**Pseudomonas aeruginosa LESB58 proteome under tobramycin, hydrogen peroxide and three β-lactams [1-390 of 1170]**

LESB58 is a β-lactam-resistant isolate of the Liverpool Epidemic Strain, a transmissible lineage that causes chronic lung infection in cystic fibrosis. Cultures in cation-adjusted Mueller-Hinton broth were exposed, each at this isolate's own MIC, to the aminoglycoside tobramycin (a protein-synthesis inhibitor) or hydrogen peroxide (oxidative stress) for 2 h, or to the β-lactams aztreonam, carbenicillin or piperacillin (inhibitors of cell-wall-building penicillin-binding proteins) for 4 h. Untreated cultures harvested at 2 h and at 4 h serve as time-matched references, and whole-cell proteomes were measured.

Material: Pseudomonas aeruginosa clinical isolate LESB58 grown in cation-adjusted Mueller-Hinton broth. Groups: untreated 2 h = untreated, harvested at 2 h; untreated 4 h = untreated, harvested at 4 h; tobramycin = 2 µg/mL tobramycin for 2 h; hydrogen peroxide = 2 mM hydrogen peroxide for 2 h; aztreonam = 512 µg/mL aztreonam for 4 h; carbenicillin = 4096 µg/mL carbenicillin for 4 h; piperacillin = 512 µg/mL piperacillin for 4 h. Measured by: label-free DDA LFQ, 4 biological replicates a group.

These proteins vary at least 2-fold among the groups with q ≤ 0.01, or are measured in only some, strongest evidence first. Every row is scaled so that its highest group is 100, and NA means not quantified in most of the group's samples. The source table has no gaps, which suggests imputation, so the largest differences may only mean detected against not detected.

gene	protein	untreated 2 h	untreated 4 h	tobramycin	hydrogen peroxide	aztreonam	carbenicillin	piperacillin
phzC1	Phospho-2-dehydro-3-deoxyheptonate aldolase	<1	49	<1	<1	88	8	100
PA0604	Probable binding protein component of ABC transporter	39	22	31	100	<1	10	1
PA4739	Osmotically-inducible protein Y	17	16	18	100	1	<1	1
cbpD	Chitin-binding protein CbpD	4	10	2	100	1	4	2
exoS	Secreted exoenzyme S	38	89	10	<1	100	3	68
PA0277	Peptidase M48 domain-containing protein	1	6	<1	<1	6	100	9
vgrG1c	Type VI secretion system spike protein VgrG1c	2	7	<1	<1	8	100	14
creD	Inner membrane protein CreD	<1	<1	<1	<1	<1	100	<1
PA4880	ferroxidase	28	56	36	<1	100	84	83
PA4154	SH3b domain-containing protein	3	6	4	<1	8	100	10
PA2659	PepSY domain-containing protein	18	18	19	100	1	3	<1
PA0126	Lipoprotein	<1	6	<1	<1	7	100	12
algA	Alginate biosynthesis protein AlgA	1	<1	1	<1	1	100	1
PA0449	HotDog ACOT-type domain-containing protein	16	13	18	100	11	5	13
phnA	Anthranilate synthase component 1, pyocyanine specific	1	70	<1	<1	100	29	86
PA1657	Type VI secretion system contractile sheath small subunit	2	33	1	1	84	100	95
ampC	Beta-lactamase	2	1	1	9	<1	100	10
PA1658	Type VI secretion system contractile sheath large subunit	7	55	2	2	84	100	98
PA3329	Phthiocerol/phthiodiolone dimycocerosyl transferase	5	57	1	2	82	42	100
phzE1	anthranilate synthase	7	37	1	<1	74	5	100
algD	GDP-mannose 6-dehydrogenase	<1	<1	<1	<1	<1	100	<1
vgrG1a	Type VI secretion system spike protein VgrG1a	3	13	2	1	15	100	17
PA3328	Probable FAD-dependent monooxygenase	8	55	2	1	96	98	100
azu	Azurin	21	30	19	100	3	6	4
PA4500	Dipeptide-binding protein	24	58	7	100	<1	3	1
PA3189	Probable permease of ABC sugar transporter	17	74	21	3	84	71	100
PA5481	Uncharacterized protein PA5481	17	19	18	100	2	8	3
clpV1	AAA+ ATPase ClpV1	4	7	4	2	8	100	14
aotJ	L-arginine-binding protein	28	43	21	100	3	9	4
PA3729	Flotillin family protein	8	16	7	11	18	100	23
PA0070	Glycine zipper domain-containing protein	8	13	7	7	15	100	18
sodA	Superoxide dismutase [Mn]	11	4	9	100	<1	2	1
PA1791	Band 7 domain-containing protein	3	8	<1	<1	9	100	14
popB	Translocator protein PopB	40	81	22	3	100	19	85
algE	Alginate production protein AlgE	2	2	2	3	2	100	2
amrZ	Transcription factor AmrZ	7	8	9	2	4	100	5
tssC1	Type VI secretion system sheath protein TssC1	12	26	9	14	25	100	34
atpE	ATP synthase subunit c	23	77	16	3	86	67	100
PA0122	Hemolysin	35	14	34	100	12	8	10
popN	Type III secretion outer membrane protein PopN	60	79	20	2	100	16	82
PA5108	Outer membrane protein assembly factor BamE domain-containing protein	9	9	11	16	12	100	13
PA1342	L-glutamate/L-aspartate-binding protein	43	79	40	100	8	13	10
phzD2/phzD1	Phenazine biosynthesis protein PhzD2	2	69	2	12	98	15	100
PA4709	Probable hemin degrading factor	2	3	2	100	<1	2	<1
exsD	Transcriptional antiactivator ExsD	60	80	37	6	100	30	89
tse5	Toxin protein Tse5	9	17	7	2	19	100	33
PA0565	Carboxymuconolactone decarboxylase-like domain-containing protein	6	8	8	100	2	10	2
PA3730	DUF1449 family protein	4	13	5	4	16	100	20
PA5153	Amino acid (Lysine/arginine/ornithine/histidine/octopine) ABC transporter periplasmic binding protein	22	38	22	100	2	14	3
hcnA	Hydrogen cyanide synthase subunit HcnA	2	68	8	3	100	9	94
PA1889	Uncharacterized protein	5	4	4	4	5	100	7
PA4078	Probable nonribosomal peptide synthetase	38	17	47	100	9	19	11
PA2331	Carboxymuconolactone decarboxylase-like domain-containing protein	32	15	32	100	12	9	10
PA1048	Probable outer membrane protein	20	9	18	12	16	100	15
PA0537	LemA family protein	13	15	13	15	14	100	13
PA0510	uroporphyrinogen-III C-methyltransferase	8	75	11	2	92	5	100
PA2069	Probable carbamoyl transferase	52	22	55	100	23	6	21
ldh	Leucine dehydrogenase	15	4	16	100	2	3	5
dsbA	Thiol:disulfide interchange protein DsbA	39	66	31	100	7	12	8
PA4611	DUF465 domain-containing protein	19	24	31	100	25	4	19
PA2033	FAD-binding FR-type domain-containing protein	6	6	5	100	4	2	2
PA0423	UPF0312 protein PA0423	39	60	30	100	10	15	9
PA4063	DUF2796 domain-containing protein	18	45	10	100	3	4	4
PA1560	Uncharacterized protein	71	39	89	100	73	81	6
pigA	Heme oxygenase PigA	32	7	24	100	2	4	2
katA	Catalase A	30	25	35	100	20	14	19
PA4317	Transmembrane protein	6	10	4	4	14	100	15
ohr	Organic hydroperoxide resistance protein	3	6	7	100	5	24	5
arcC	Carbamate kinase	40	34	44	100	24	15	20
exoY	Adenylate cyclase ExoY	67	78	13	1	100	54	91
PA0848	Thioredoxin peroxidase	15	18	16	100	14	11	14
tssM1	Type VI secretion system component TssM1	14	9	8	6	10	100	13
PA5178	Potassium binding protein Kbp	24	12	26	53	15	100	18
PA3716	WG repeat-containing protein	13	16	11	12	18	100	22
tsi4	Immune protein Tsi4	5	19	2	3	20	100	22
sdhD	Succinate dehydrogenase hydrophobic membrane anchor subunit	29	79	29	4	85	69	100
exoT	Exoenzyme T	61	100	24	6	84	9	87
UPI0001890027		1	7	<1	100	2	7	2
PA0040	POTRA domain-containing protein	4	11	8	3	13	100	18
pqsD	Anthraniloyl-CoA anthraniloyltransferase	18	81	16	17	100	52	92
pscG	Type 3 secretion system chaperone PscG	37	93	13	3	100	12	70
PA2330	Acyl-CoA dehydrogenase/oxidase N-terminal domain-containing protein	33	15	46	100	5	11	4
ahpF	Alkyl hydroperoxide reductase subunit F	19	20	23	100	20	14	21
eco	Ecotin	33	48	28	100	4	34	7
PA5217	Probable binding protein component of ABC iron transporter PA5217	28	43	22	100	13	12	13
popD	Translocator outer membrane protein PopD	70	100	13	1	100	5	82
PA0536	TPM domain-containing protein	2	4	3	3	7	100	8
ahpC	Alkyl hydroperoxide reductase C	24	22	27	100	23	14	24
PA1287	Glutathione peroxidase	33	27	20	100	4	2	5
PA2504	Immunity protein Imm33 domain-containing protein	28	6	35	100	9	4	8
phuT	Heme-transport protein, PhuT	16	56	16	100	6	74	9
phuR	Heme/hemoglobin uptake outer membrane receptor PhuR	38	7	48	100	6	53	8
PA2778	Peptidase C39-like domain-containing protein	2	3	3	3	3	100	3
PA0587	UPF0229 protein PA0587	30	9	37	100	9	9	9
PA1857	DUF808 domain-containing protein	6	12	4	2	10	100	14
PA3483	DUF4349 domain-containing protein	8	12	3	3	14	100	31
PA3931	Methionine ABC transporter substrate-binding protein	14	22	9	100	4	5	4
PA0943	Dehydrogenase	88	74	63	100	5	28	13
PA4735	DUF748 domain-containing protein	17	16	16	19	21	100	22
PA2034	Methyltransferase domain-containing protein	21	26	26	100	2	10	4
UPI0003D5AC24		6	43	3	100	3	5	4
UPI000188FC9F		4	5	1	100	3	1	<1
PA3819	Glycine zipper 2TM domain-containing protein	12	13	16	18	14	100	14
mexI	Probable Resistance-Nodulation-Cell Division (RND) efflux transporter	35	10	47	100	16	72	19
PA0315	DUF4399 domain-containing protein	60	100	54	73	9	19	10
PA5484	histidine kinase	14	8	11	8	10	100	10
PA3888	Probable permease of ABC transporter	5	11	5	11	15	100	14
PA3962	Uncharacterized protein	7	5	9	8	6	100	9
PA0588	PrkA AAA domain-containing protein	40	19	46	100	19	18	19
PA5505	Probable TonB-dependent receptor	35	57	29	100	5	11	4
cpo	Chloroperoxidase	15	2	18	100	4	10	3
PA3250	ABC transporter substrate-binding protein	10	18	4	100	3	15	3
dctA2	C4-dicarboxylate transport protein 2	60	19	85	75	15	100	17
tssF1	Type VI secretion system component TssF1	10	8	8	5	8	100	12
vgrG1b	Type VI secretion system spike protein VgrG1b	5	11	4	9	13	100	18
PA4496	Probable binding protein component of ABC transporter	7	8	3	100	3	5	2
cysP	Thiosulfate-binding protein	47	91	24	100	9	6	12
UPI000188FF3B		15	11	7	100	3	4	3
PA0388	DUF4426 domain-containing protein	38	43	37	100	7	13	8
arcB	Ornithine carbamoyltransferase, catabolic	41	34	53	100	27	18	23
PA2448	Amidohydrolase 3 domain-containing protein	10	5	7	100	3	8	1
PA1069	Tetratricopeptide repeat protein	17	21	17	15	25	100	28
PA4130	Probable sulfite or nitrite reductase	30	63	19	6	68	66	100
braC	Leucine-, isoleucine-, valine-, threonine-, and alanine-binding protein	51	88	37	100	10	27	10
PA0039	DUF1161 domain-containing protein	53	75	49	100	63	16	60
PA4107	EF-hand domain-containing protein	100	56	42	74	6	9	6
ppkA	non-specific serine/threonine protein kinase	2	8	2	2	9	100	14
PA0309	DUF2059 domain-containing protein	33	33	23	100	8	17	4
PA4738	UPF0337 protein PA4738	45	30	43	100	21	14	12
PA2815	Acyl-coenzyme A dehydrogenase	30	21	37	53	20	100	22
PA5498	High-affinity zinc uptake system protein ZnuA	25	28	16	100	6	6	4
PA3187	Probable ATP-binding component of ABC transporter	28	72	32	21	87	61	100
PA5359	Lipoprotein	10	5	6	100	2	4	2
PA0080	Type VI secretion system lipoprotein TssJ	6	8	4	1	9	100	15
pcrH	Regulatory protein PcrH	48	67	30	9	100	16	66
PA0754	Tripartite tricarboxylate transporter substrate binding protein	28	100	31	45	13	11	13
PA0542	DUF1090 domain-containing protein	30	37	20	100	1	4	2
PA5530	Probable MFS dicarboxylate transporter	58	9	100	4	7	73	6
opgH	Glucans biosynthesis glucosyltransferase H	22	22	22	24	27	100	28
pcrV	Type III secretion protein PcrV	89	100	44	7	71	8	46
arcA	Arginine deiminase	48	55	56	100	39	23	29
PA0659	DUF805 domain-containing protein	14	22	17	11	26	100	31
fha1	Fha1	9	12	6	4	19	100	18
PA1324	Carboxypeptidase regulatory-like domain-containing protein	28	16	37	40	20	100	24
PA4487	DUF2135 domain-containing protein	7	11	6	17	9	100	12
PA2540	Bifunctional alpha/beta hydrolase/class I SAM-dependent methyltransferase	19	11	15	10	15	100	16
sctF	Type 3 secretion system needle filament protein	25	100	10	4	75	13	64
PA3313	Solute-binding protein family 3/N-terminal domain-containing protein	36	56	23	100	8	5	6
PA3267	Phospholipid/glycerol acyltransferase domain-containing protein	23	24	23	18	26	100	29
osmE	Osmotically inducible lipoprotein OsmE	27	16	41	95	23	100	24
PA4476	YhdP central domain-containing protein	8	5	9	15	6	100	13
PA3309	UspA domain-containing protein	48	45	56	100	41	19	38
tssB1	Type VI secretion system sheath protein TssB1	13	27	5	8	27	100	35
bdhA	3-hydroxybutyrate dehydrogenase	31	18	32	100	4	10	4
PA4360	Chromosome segregation ATPase	23	27	23	17	31	100	36
tssA1	Type VI secretion system component TssA1	7	6	6	4	9	100	13
PA5330	DUF4124 domain-containing protein	59	60	37	100	8	9	9
PA5150	Probable short-chain dehydrogenase	4	3	15	100	5	11	3
tagJ	Type VI secretion system accessory component TagJ	4	16	7	8	18	100	29
UPI000188FE5A		2	4	3	100	3	4	3
PA0392	Uncharacterized protein PA0392	63	74	54	5	90	87	100
PA4489	Alpha-2-macroglobulin homolog	14	16	13	12	19	100	26
PA5313	Probable pyridoxal-dependent aminotransferase	64	26	86	100	19	21	20
phzG1	Probable pyridoxamine 5'-phosphate oxidase	9	74	12	30	97	12	100
PA5475	Acetyltransferase PA5475	38	100	40	69	93	7	58
metK	S-adenosylmethionine synthase	43	63	38	45	85	25	100
fumC2	Fumarate hydratase class II 2	35	12	44	100	10	11	12
PA0468	Virginiamycin B lyase	15	13	10	100	3	12	3
PA1676	Transmembrane protein	14	4	8	17	15	100	9
opmD	Probable outer membrane protein	29	18	42	100	14	80	20
PA3922	Uncharacterized protein PA3922	13	9	12	100	9	20	4
PA3228	Probable ATP-binding/permease fusion ABC transporter	15	13	17	28	16	100	19
PA3347	STAS domain-containing protein	33	31	38	100	16	14	17
hcp1	Protein hcp1	19	39	17	24	40	100	47
PA1624	Uncharacterized protein PA1624	53	66	43	100	16	40	20
PA1579	Uncharacterized protein PA1579	33	43	30	100	12	15	11
PA3842	Probable chaperone	54	89	28	14	100	13	88
phaF	Polyhydroxyalkanoate synthesis protein PhaF	26	19	37	58	24	100	25
pqsA	Anthranilate--CoA ligase	13	52	11	5	100	41	64
rpmG	Large ribosomal subunit protein bL33	28	100	27	70	75	9	59
PA3190	Probable sugar-binding periplasmic protein	43	100	33	47	17	18	17
PA3262	Peptidyl-prolyl cis-trans isomerase	38	38	39	28	43	100	48
PA1673	Bacteriohemerythrin	47	100	43	37	88	4	45
PA4495	DUF541 domain-containing protein	43	30	49	100	26	62	27
PA4619	Probable c-type cytochrome	67	62	53	12	100	46	68
PA2204	Probable binding protein component of ABC transporter	31	49	31	100	5	16	8
PA1668	Type IV / VI secretion system DotU domain-containing protein	5	9	16	9	8	100	33
PA1494	Mucoidy inhibitor MuiA	19	17	17	22	20	100	22
phzM	Phenazine-1-carboxylate N-methyltransferase	13	68	12	17	100	18	96
UPI0000E8CF49		8	6	13	100	7	15	7
PA3334	Probable acyl carrier protein	15	79	9	24	80	100	70
PA3723	Probable FMN oxidoreductase	36	20	42	100	23	15	23
PA2562	RcnB family protein	27	15	23	100	6	27	10
PA4615	ferredoxin--NADP(+) reductase	39	30	43	100	28	17	24
PA0269	Carboxymuconolactone decarboxylase-like domain-containing protein	31	9	31	100	9	7	8
tsi3	Immune protein Tsi3	8	24	9	6	35	100	32
PA3041	Transmembrane protein	22	9	30	63	19	100	23
mexH	Probable Resistance-Nodulation-Cell Division (RND) efflux membrane fusion protein	36	11	37	100	25	79	30
UPI000188FA79		8	14	10	100	11	9	13
PA1789	UspA domain-containing protein	47	50	47	100	43	20	37
PA4328	UspA domain-containing protein	11	15	13	100	9	4	8
metE	5-methyltetrahydropteroyltriglutamate--homocysteine methyltransferase	41	11	42	100	7	12	10
PA0563	DUF805 domain-containing protein	9	7	4	13	8	100	8
lptF	Lipotoxon F, LptF	33	24	43	68	29	100	32
algG	Mannuronan C5-epimerase	7	6	11	9	8	100	6
PA0071	Sulfatase-modifying factor enzyme-like domain-containing protein	25	7	17	4	4	100	15
PA4333	Fumarate hydratase class I	75	92	71	31	100	43	99
PA0345	DUF2868 domain-containing protein	16	13	20	16	19	100	19
glpD	Glycerol-3-phosphate dehydrogenase	65	24	74	67	26	100	24
PA4453	Toluene tolerance protein	64	81	55	100	19	22	19
blc	Outer membrane lipoprotein Blc	4	5	4	5	6	100	7
PA3317	Outer membrane lipoprotein	6	4	4	4	7	100	5
lecB	Fucose-binding lectin PA-IIL	33	15	36	100	18	8	6
spuD	Putrescine-binding periplasmic protein SpuD	53	65	40	100	14	25	18
wbpM	Nucleotide sugar epimerase/dehydratase WbpM	34	35	33	27	44	100	47
UPI000188FF3D		25	22	27	100	18	11	15
PA2528	Probable Resistance-Nodulation-Cell Division (RND) efflux membrane fusion protein	15	15	19	13	19	100	25
pscE	Type 3 secretion system chaperone PscE	57	93	25	7	100	9	77
pscL	Type 3 secretion system stator protein	73	79	7	14	100	15	92
PA0045	Curli production assembly/transport component CsgG	42	67	27	20	92	100	100
PA1697	Type 3 secretion system ATPase	49	70	59	11	100	47	88
PA0062	Lipoprotein	6	23	10	54	10	100	34
UPI0002CA1FB4		4	5	6	100	7	5	8
PA2691	FAD/NAD(P)-binding domain-containing protein	11	16	5	100	10	19	7
gcvH2	Glycine cleavage system H protein 2	32	29	41	100	29	14	20
PA3331	Cytochrome P450	16	75	6	10	82	53	100
PA3003	Peptidoglycan-binding protein CsiV	84	95	49	100	8	20	20
oprB	Porin B	32	84	33	46	94	69	100
PA3611	Secreted protein	54	66	56	100	24	41	22
PA4290	Probable chemotaxis transducer	22	62	30	8	80	91	100
PA3031	Lipoprotein YgdI/YgdR-like SH3-like domain-containing protein	28	23	29	33	25	100	28
UPI0003D5F965		4	5	8	100	5	5	3
PA0962	Probable dna-binding stress protein	39	30	48	100	34	21	37
bfrB	Bacterioferritin BfrB	52	33	64	100	27	25	25
PA1666	Type VI secretion system lipoprotein TssJ	6	52	25	10	55	100	75
braE	High-affinity branched-chain amino acid transport system permease protein BraE	45	59	57	14	96	87	100
PA0285	cyclic-guanylate-specific phosphodiesterase	19	18	20	13	36	100	33
ftsI	Peptidoglycan D,D-transpeptidase FtsI	18	23	20	14	43	100	41
ppk2	GDP-polyphosphate phosphotransferase	45	49	56	100	39	22	38
fdnH	Formate dehydrogenase iron-sulfur subunit	40	46	35	24	50	100	52
pdxH	Pyridoxine/pyridoxamine 5'-phosphate oxidase	49	59	53	100	50	21	41
phzB1	Phenazine biosynthesis protein PhzB1	32	63	32	100	72	23	63
nhaP	Na(+)/H(+) antiporter NhaP	22	29	22	12	32	100	42
PA3613	Xylulose 5-phosphate/Fructose 6-phosphate phosphoketolase N-terminal domain-containing protein	47	58	56	100	53	25	41
PA2536	Probable phosphatidate cytidylyltransferase	13	19	9	6	13	100	21
PA4319	Stage II sporulation protein M	9	10	6	9	19	100	30
PA5494	DUF2782 domain-containing protein	48	54	43	100	22	43	26
PA2433	Secreted protein	6	4	5	100	4	7	3
PA3674	Lipoprotein	22	23	23	22	26	100	34
mmsA	Methylmalonate-semialdehyde dehydrogenase [acylating]	45	47	56	100	45	24	55
PA3852	GST N-terminal domain-containing protein	15	87	45	56	81	7	100
PA4394	Small-conductance mechanosensitive channel	32	31	30	29	35	100	36
PA4714	DUF411 domain-containing protein	24	47	20	100	13	7	19
sdhC	Succinate dehydrogenase cytochrome b556 subunit	76	71	65	18	75	100	88
acsA1	Acetyl-coenzyme A synthetase 1	45	81	57	29	98	40	100
thiC	Phosphomethylpyrimidine synthase	42	78	38	24	92	32	100
PA3691	DUF4398 domain-containing protein	25	16	35	78	30	100	24
prpD	2-methylcitrate dehydratase	19	29	22	100	13	33	14
ansB	Glutaminase-asparaginase	63	69	69	100	62	23	54
potA	Spermidine/putrescine import ATP-binding protein PotA	75	29	84	82	26	100	27
davT	5-aminovalerate aminotransferase DavT	85	48	98	100	44	37	48
PA0586	SpoVR family protein	46	45	49	100	21	43	25
osmC	Osmotically inducible protein OsmC	34	26	38	100	26	25	21
PA1076	Acetyl-CoA carboxylase alpha subunit	43	54	45	100	39	19	31
PA0047	Lipoprotein	13	11	11	16	12	100	10
inh	Proteinase inhibitor	51	52	37	100	39	18	34
PA2553	Probable acyl-CoA thiolase	48	66	60	100	67	31	74
PA2539	Tyrosine specific protein phosphatases domain-containing protein	10	5	7	17	8	100	6
bioF	8-amino-7-oxononanoate synthase	92	77	100	70	77	28	85
katB	Catalase	21	23	15	100	9	24	12
PA2949	Probable lipase	26	23	29	12	32	100	33
PA0371	Insulinase family protein	36	32	37	29	33	100	35
PA0158	Probable Resistance-Nodulation-Cell Division (RND) efflux transporter	6	7	8	6	5	100	7
PA1669	Type VI secretion system membrane subunit TssM	40	9	15	5	23	100	34
hcpA	Major exported protein	11	8	6	12	8	100	10
PA0938	Chain-length determining protein	36	47	34	36	71	100	79
PA1641	Lipoprotein	45	25	57	82	33	100	33
tse2	Toxin Tse2	14	8	7	15	10	100	5
PA4571	Probable cytochrome c	22	100	10	5	70	23	45
pqsC	2-heptyl-4(1H)-quinolone synthase subunit PqsC	54	92	37	19	100	68	82
PA0959	HIT domain-containing protein	42	36	56	100	40	20	32
ppiD	Periplasmic chaperone PpiD	42	44	45	30	50	100	52
PA2019	Resistance-Nodulation-Cell Division (RND) multidrug efflux membrane fusion protein	41	44	42	34	47	100	52
UPI000188FCA0		9	10	10	100	8	12	11
PA2793	Lipoprotein	30	23	22	18	25	100	28
PA0462	Retropepsin-like aspartic endopeptidase domain-containing protein	30	23	21	100	13	15	9
ahcY	Adenosylhomocysteinase	63	77	64	94	91	33	100
PA5258	Heme biosynthesis operon protein HemX	35	36	39	40	43	100	46
PA2116	Putative hydro-lyase PA2116	52	32	61	100	27	25	36
PA3828	Lipopolysaccharide export system permease protein LptF	36	37	37	27	39	100	44
rhlR	HTH-type quorum-sensing regulator RhlR	32	74	18	17	100	33	84
PA0459	Probable ClpA/B protease ATP binding subunit	53	34	65	100	32	42	31
algX	Alginate biosynthesis protein AlgX	18	71	64	5	95	91	100
PA1293	Strictosidine synthase conserved region domain-containing protein	49	49	47	39	53	100	57
exaC		49	79	52	20	100	53	91
exsC	Transcriptional anti-antiactivator ExsC	63	78	53	9	100	50	75
PA1132	Uncharacterized protein	18	29	11	13	39	100	62
ppiA	Peptidyl-prolyl cis-trans isomerase A	51	100	30	86	10	26	9
PA5526	Lipoprotein YgdI/YgdR-like SH3-like domain-containing protein	10	7	9	9	11	100	9
ftsQ	Cell division protein FtsQ	17	17	18	10	22	100	23
PA0656	Probable HIT family protein	76	31	60	100	14	20	13
PA0372	Probable zinc protease	31	31	34	37	35	100	34
PA5376	Probable ATP-binding component of ABC transporter	28	20	14	6	13	100	18
PA2573	Probable chemotaxis transducer	26	23	49	100	18	78	13
gcdH	glutaryl-CoA dehydrogenase (ETF)	83	51	90	100	42	37	44
PA5312	Probable aldehyde dehydrogenase	82	47	100	99	47	42	48
mgtE	Magnesium transporter MgtE	41	44	41	27	58	100	66
mcpB	Methyl-accepting chemotaxis protein McpB	25	7	22	100	31	5	28
PA2760	Probable outer membrane protein	46	65	39	39	71	100	76
PA1112	Glucose/Sorbosone dehydrogenase domain-containing protein	29	46	43	100	4	33	4
PA0833	OmpA-like domain-containing protein	36	35	46	39	37	100	44
opdH	Cis-aconitate porin OpdH	33	75	30	11	85	67	100
PA0745	Probable enoyl-CoA hydratase/isomerase	59	77	72	100	80	34	96
pscJ	Lipoprotein	40	72	25	12	96	100	86
PA1745	Lipoprotein	34	16	18	60	9	100	16
eagT6	Effector EagT6	3	22	9	5	4	100	11
prpB	2-methylisocitrate lyase	62	92	69	79	100	37	99
pqsE	2-aminobenzoylacetyl-CoA thioesterase	18	77	16	12	100	54	85
secF	Protein translocase subunit SecF	53	47	51	34	55	100	59
PA0078	OmpA-like domain-containing protein	13	14	12	13	19	100	19
phnB	Anthranilate synthase component 2, pyocyanine specific	73	53	10	7	100	36	61
trxB2	Thioredoxin reductase	21	27	19	100	14	35	19
nrdJa	Vitamin B12-dependent ribonucleotide reductase	53	29	68	100	30	24	26
PA4491	DUF2138 domain-containing protein	21	20	20	16	23	100	27
PA3628	S-formylglutathione hydrolase	63	55	63	100	48	12	43
PA2581	Lipoprotein	23	19	27	19	22	100	25
chiC	chitinase	32	25	43	100	14	15	19
fdhE	Protein FdhE homolog	81	100	58	19	99	45	87
aroQ1	3-dehydroquinate dehydratase 1	81	74	87	31	92	42	100
PA4972	DUF3298 domain-containing protein	37	37	37	40	45	100	47
PA4874	Phosphate starvation-inducible protein	33	7	49	100	13	55	23
mcpN	Methyl-accepting chemotaxis protein McpN	56	28	62	100	24	75	20
UPI000188FE58		9	19	20	100	17	17	14
PA1807	ABC-type dipeptide transporter	35	28	33	29	32	100	40
oprG	Outer membrane protein OprG	61	53	71	100	37	79	38
PA3123	RidA family protein	53	34	48	100	29	24	28
PA3022	MOSC domain-containing protein	52	41	50	100	35	28	35
PA2190	Glucose starvation-inducible protein B	45	29	60	100	20	13	24
PA4785	Probable acyl-CoA thiolase	35	28	40	55	28	100	25
fahA	fumarylacetoacetase	46	75	55	100	73	34	75
PA5113	DUF3999 domain-containing protein	20	20	24	19	17	100	20
PA3641	Probable amino acid permease	61	54	51	28	60	100	59
PA3623	Lipoprotein NlpD/LppB homolog	60	73	64	26	79	98	100
bioB	Biotin synthase	62	59	71	100	61	29	64
PA2604	Uncharacterized protein PA2604	40	81	31	45	96	100	91
PA2352	Probable glycerophosphoryl diester phosphodiesterase	53	52	52	100	52	34	3
gacS	histidine kinase	34	21	28	28	26	100	29
pntAA	NAD(P) transhydrogenase subunit alpha part 1	60	61	67	100	67	35	66
kdpB	Potassium-transporting ATPase ATP-binding subunit	47	63	38	43	73	100	77
rpmE2	Large ribosomal subunit protein bL31B	21	20	34	100	10	14	5
nadD	Probable nicotinate-nucleotide adenylyltransferase	23	23	35	100	22	13	24
davD	Glutarate-semialdehyde dehydrogenase	77	46	90	100	45	40	49
PA5146	AsmA domain-containing protein	41	37	42	44	45	100	46
PA2205	Lipoprotein	13	15	17	26	13	100	9
PA1817	SnoaL-like domain-containing protein	20	34	19	100	14	25	6
secG	Protein-export membrane protein SecG	50	56	47	32	59	100	71
PA0735	DUF4824 family protein	19	12	16	10	16	100	19
lasI	Acyl-homoserine-lactone synthase	59	50	70	100	27	47	27
PA4717	Neutral zinc metallopeptidase	32	27	32	31	29	100	30
prpC	Citrate synthase	56	92	59	78	98	39	100
PA4842	DUF2333 family protein	41	39	47	41	42	100	48
ccoP2	Cbb3-type cytochrome c oxidase subunit	73	50	88	90	36	100	33
PA4132	HTH gntR-type domain-containing protein	30	24	27	100	17	29	30
PA0919	Bacterial virulence domain-containing protein	29	26	33	31	32	100	32
algR	Positive alginate biosynthesis regulatory protein	39	30	52	83	40	100	40
PA5061	Poly(3-hydroxyalkanoate) granule-associated protein PhaI	51	12	100	78	16	33	8
hpd	4-hydroxyphenylpyruvate dioxygenase	44	86	59	40	95	33	100
PA4131	Probable iron-sulfur protein	34	59	26	15	79	99	100
PA1005	Putative beta-barrel assembly-enhancing protease	100	94	71	94	16	15	15
PA1263	HTH cro/C1-type domain-containing protein	100	48	55	51	22	84	4
gcvH1	Glycine cleavage system H protein 1	47	36	63	100	13	29	23
PA3330	Probable short chain dehydrogenase	31	49	10	5	85	64	100
mrcB	Penicillin-binding protein 1B	32	27	34	25	26	100	28
PA0797	Probable transcriptional regulator	41	71	44	37	100	20	94
PA2410	Metal ABC transporter substrate-binding protein	53	51	38	100	5	13	24
spuE	Spermidine-binding periplasmic protein SpuE	59	80	54	100	24	92	34
PA3468	Mechanosensing system component YbdG	45	50	46	36	58	100	59
PA5257	HemY N-terminal domain-containing protein	34	33	40	45	44	100	45
pctC	Methyl-accepting chemotaxis protein PctC	57	65	52	42	79	100	84
pirA	Ferric enterobactin receptor PirA	59	39	68	100	19	83	24
PA0667	LysM domain-containing protein	14	10	13	12	16	100	20
fdnG	Formate dehydrogenase-O, major subunit	47	55	44	34	64	100	63
putP	Sodium/proline symporter	57	67	59	36	71	100	79
PA1344	Probable short-chain dehydrogenase	52	42	59	100	36	48	34
ggt	Glutathione hydrolase proenzyme	51	100	40	67	25	30	26
grpE	Protein GrpE	62	78	100	44	92	37	86
PA4322	AAA+ ATPase domain-containing protein	41	59	36	40	73	100	77
PA2896	Probable sigma-70 factor, ECF subfamily	12	20	13	11	27	100	14
UPI00036E60EB		40	46	31	36	59	100	67
PA0793	2-methylaconitate cis-trans isomerase PrpF	57	92	61	79	100	34	100

The AmpC β-lactamase, the β-lactam-responsive membrane protein CreD, the alginate enzymes AlgA and AlgD, and components of the H1 type VI secretion system (VgrG1a, ClpV1) are all highest after carbenicillin. Phenazine biosynthesis enzymes (PhzC1, PhzE1, PhnA) peak after aztreonam or piperacillin, while several periplasmic proteins such as OsmY, azurin and solute-binding proteins peak after hydrogen peroxide and fall to low levels with aztreonam and piperacillin. Periplasmic proteins can leak from cells with damaged envelopes, so part of these shifts may reflect loss of periplasmic content rather than changes in synthesis.